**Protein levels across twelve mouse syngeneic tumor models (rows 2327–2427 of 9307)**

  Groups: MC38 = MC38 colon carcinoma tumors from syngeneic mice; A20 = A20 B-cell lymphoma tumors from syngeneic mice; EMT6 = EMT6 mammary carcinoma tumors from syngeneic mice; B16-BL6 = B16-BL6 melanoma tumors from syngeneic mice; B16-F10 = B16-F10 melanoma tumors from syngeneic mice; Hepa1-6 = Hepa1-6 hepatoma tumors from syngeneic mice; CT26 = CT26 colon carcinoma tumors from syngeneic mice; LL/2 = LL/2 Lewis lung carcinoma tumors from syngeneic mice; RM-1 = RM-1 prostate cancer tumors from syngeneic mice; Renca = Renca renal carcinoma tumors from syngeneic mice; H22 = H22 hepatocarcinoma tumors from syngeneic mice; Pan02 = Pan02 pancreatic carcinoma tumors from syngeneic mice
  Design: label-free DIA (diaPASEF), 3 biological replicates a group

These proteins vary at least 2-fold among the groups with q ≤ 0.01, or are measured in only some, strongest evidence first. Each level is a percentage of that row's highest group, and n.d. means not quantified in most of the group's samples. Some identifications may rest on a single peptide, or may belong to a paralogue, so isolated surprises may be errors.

Gene	Accession	MC38	A20	EMT6	B16-BL6	B16-F10	Hepa1-6	CT26	LL/2	RM-1	Renca	H22	Pan02
Tdg	P56581	100	44	47	40	44	94	15	30	75	68	21	49
Rasgrp2	Q9QUG9	10	42	27	11	18	12	15	14	12	100	21	10
Ppl	Q9R269	27	22	22	20	26	100	13	14	14	62	23	88
Mpc2	Q9D023	20	36	29	100	87	31	44	49	15	68	50	42
Ppp2r5b	Q6PD28	77	18	78	43	32	95	91	44	64	90	76	100
Tmem97	Q8VD00	40	48	21	56	100	17	33	28	24	24	23	17
P2ry6	Q9ERK9	100	19	53	27	13	12	29	28	13	31	22	94
Saa1	P05366	n.d.	n.d.	11	n.d.	n.d.	4	6	8	100	2	8	3
Ear2	P97425	9	7	4	n.d.	4	100	4	3	2	4	21	7
Chek1	O35280	42	100	21	37	31	15	21	31	22	17	32	16
Orc4	O88708	45	100	33	31	49	32	43	47	37	35	47	18
Ehd4	Q9EQP2	54	30	42	27	21	45	73	84	100	82	54	62
Serpina3m	Q03734	15	10	55	51	21	51	25	12	41	36	100	48
Ddx28	Q9CWT6	84	85	17	43	71	46	71	100	55	39	20	31
Klhl6	Q6V595	12	100	16	6	13	10	8	9	8	9	11	12
Plxnb1	Q8CJH3	17	14	21	76	100	51	14	13	11	23	18	36
Cmc2	Q8K199	40	65	28	92	61	16	100	46	26	49	19	23
Dpp7	Q9ET22	100	22	26	74	57	49	19	77	31	74	32	60
Zbtb7b	Q64321	15	25	36	17	9	100	27	20	45	43	47	20
Diaph3	Q9Z207	41	33	40	25	23	18	100	26	38	92	67	31
Tex10	Q3URQ0	49	100	31	30	49	58	43	51	78	22	44	33
Pus7l	Q8CE46	55	100	38	49	38	57	21	56	48	34	56	46
Fbxo22	Q78JE5	51	76	45	90	58	100	52	61	62	84	21	82
Tbxas1	P36423	100	22	38	8	19	31	28	81	13	23	25	58
Vac14	Q80WQ2	48	61	42	38	64	74	51	59	23	100	48	50
Tspan15	F7BWT7	36	24	14	53	67	100	13	22	12	16	12	58
Man2c1	Q91W89	31	19	50	55	36	58	50	30	35	54	45	100
Myo19	Q5SV80	32	20	30	100	85	40	56	43	60	92	36	30
Repin1	Q5U4E2	62	34	15	100	72	14	55	68	26	41	36	41
Lmnb1	P14733	40	100	33	41	51	36	34	38	36	15	38	33
Spta1	P08032	5	5	12	25	100	8	13	13	6	10	5	4
Ntan1	Q64311	53	58	54	30	17	100	45	50	49	55	85	57
Rplp1	P47955	72	96	100	79	85	9	79	50	36	100	50	54
Hint2	Q9D0S9	62	83	28	79	100	90	50	15	57	34	28	50
Dnaaf5	B9EJR8	33	48	37	32	23	63	34	22	27	23	100	27
Alkbh2	Q6P6J4	72	100	48	56	69	59	11	55	73	40	44	24
Optn	Q8K3K8	12	100	19	45	43	28	14	8	12	76	38	23
Flot1	O08917	64	15	90	37	58	90	100	62	90	100	84	76
Ptprk	P35822	23	16	100	38	27	80	n.d.	6	38	80	17	67
Q3U6N9	Q3U6N9	96	84	50	64	69	15	100	52	84	72	65	31
Rcbtb2	Q99LJ7	32	48	56	23	44	43	49	20	100	17	32	45
F13b	Q07968	17	11	53	47	24	79	16	12	23	25	100	40
Rdh11	Q9QYF1	41	33	37	60	100	17	36	67	35	43	37	31
Mgrn1	Q9D074	45	23	43	80	100	16	37	43	33	25	28	41
Dhx40	Q6PE54	60	100	26	32	36	25	14	39	35	31	40	30
Add1	Q9QYC0	22	15	100	48	58	90	52	27	54	60	38	50
Aldh3a1	P47739	32	18	29	26	31	51	100	36	39	65	25	37
Bckdha	P50136	39	100	45	28	46	31	61	35	28	49	38	20
Sarg	Q8BI29	100	22	35	11	16	53	19	11	15	18	23	73
Galnt12	Q8BGT9	100	74	16	34	84	26	34	10	78	24	6	39
Ube2e1	P52482	21	100	22	23	17	29	19	25	32	21	40	19
Rrbp1	Q99PL5	46	18	75	36	34	84	53	40	70	43	75	100
Pla2g15	Q8VEB4	91	21	100	25	37	62	47	55	32	32	82	56
Apoa1	Q00623	16	15	73	51	23	47	50	13	28	41	100	43
Smarcd2	Q99JR8	40	100	51	21	24	83	48	60	74	58	49	53
Nipsnap2	O55126	23	25	39	100	81	43	69	53	34	24	35	48
Esyt2	Q3TZZ7	59	23	95	27	26	44	100	49	57	73	54	91
Gzmb	P04187	14	10	12	5	7	7	100	15	35	n.d.	19	12
Mcm10	Q0VBD2	15	100	22	30	41	18	22	24	17	30	72	11
Fcrla	Q920A9	2	100	3	n.d.	n.d.	2	2	2	2	1	3	2
Clspn	Q80YR7	33	100	27	30	25	16	29	36	34	28	60	12
Abcc1	O35379	53	47	100	56	72	15	65	46	41	30	40	53
Crls1	Q80ZM8	38	55	35	40	70	60	72	43	39	100	40	16
Sdk1	Q3UH53	n.d.	n.d.	7	100	35	5	9	29	20	2	7	4
Ptdss2	Q9Z1X2	39	23	20	83	100	25	37	31	31	51	27	47
Pygl	Q9ET01	32	19	92	22	16	75	27	32	22	35	100	79
Ank1	Q02357	5	5	12	23	100	7	13	13	7	10	5	4
P01786	P01786	6	4	15	7	6	14	8	5	3	10	100	17
Lrrc20	Q8CI70	64	28	30	22	18	46	23	27	28	100	51	39
Twf1	Q91YR1	71	24	71	46	42	99	59	54	51	100	46	100
Pdlim4	P70271	25	24	44	15	12	41	20	71	27	32	78	100
Mocs3	A2BDX3	49	68	41	36	43	22	28	24	59	100	75	61
Xrcc5	P27641	67	97	33	88	100	39	71	49	61	64	23	75
Cep78	Q6IRU7	85	100	44	92	65	63	55	49	9	18	22	49
Fcgr1	P26151	89	8	100	15	17	19	54	60	28	56	23	26
Tbc1d9	Q3UYK3	100	32	32	81	40	79	6	44	57	9	13	88
Uqcc5	Q8C1Q6	30	100	14	53	66	23	19	22	29	32	13	17
Nherf1	P70441	40	27	24	42	25	100	21	43	70	93	82	59
Ghitm	Q91VC9	33	73	31	22	30	23	62	16	35	100	16	17
Hirip3	Q8BLH7	44	100	19	80	63	27	59	30	59	23	80	21
Zfhx4	Q9JJN2	2	n.d.	n.d.	n.d.	n.d.	n.d.	n.d.	n.d.	n.d.	100	n.d.	n.d.
Slc2a1	P17809	29	20	100	52	48	31	61	28	47	41	95	11
Rab11fip1	Q9D620	33	21	29	18	18	100	15	16	26	37	48	19
Cars2	Q8BYM8	71	64	43	84	90	42	77	100	25	42	24	27
Sirpa	P97797	17	22	29	38	51	9	16	15	11	100	23	17
Sdsl	Q8R238	43	10	27	71	46	63	24	43	15	100	30	97
Mrtfb	P59759	13	15	19	37	28	41	17	18	33	100	26	17
Clybl	Q8R4N0	78	46	56	100	76	34	69	58	40	17	73	62
Ccm2	Q8K2Y9	16	100	30	33	24	25	23	40	32	29	28	41
Tmem65	Q4VAE3	57	14	34	35	32	100	61	36	45	30	29	43
Limk2	O54785	31	75	45	30	22	100	33	51	68	23	45	41
Mettl26	Q9DCS2	20	52	16	21	23	100	19	26	30	41	32	48
Rab23	P35288	37	22	41	73	85	45	100	34	32	53	31	49
Hat1	Q8BY71	44	100	39	35	29	30	57	37	49	40	76	20
Isoc1	Q91V64	55	42	52	38	16	56	57	46	35	42	25	100
Prkca	P20444	57	100	40	21	24	29	50	32	21	32	20	55
Uchl1	Q9R0P9	13	8	11	100	74	35	10	67	23	8	24	43
Aak1	Q3UHJ0	24	22	58	66	48	44	35	26	32	100	44	53
Il2rg	P34902	46	68	24	12	10	28	49	68	19	16	100	34
Bet1	O35623	13	17	35	60	100	18	32	36	27	27	22	22
Slc39a13	Q8BZH0	44	10	100	42	38	18	55	40	57	79	29	56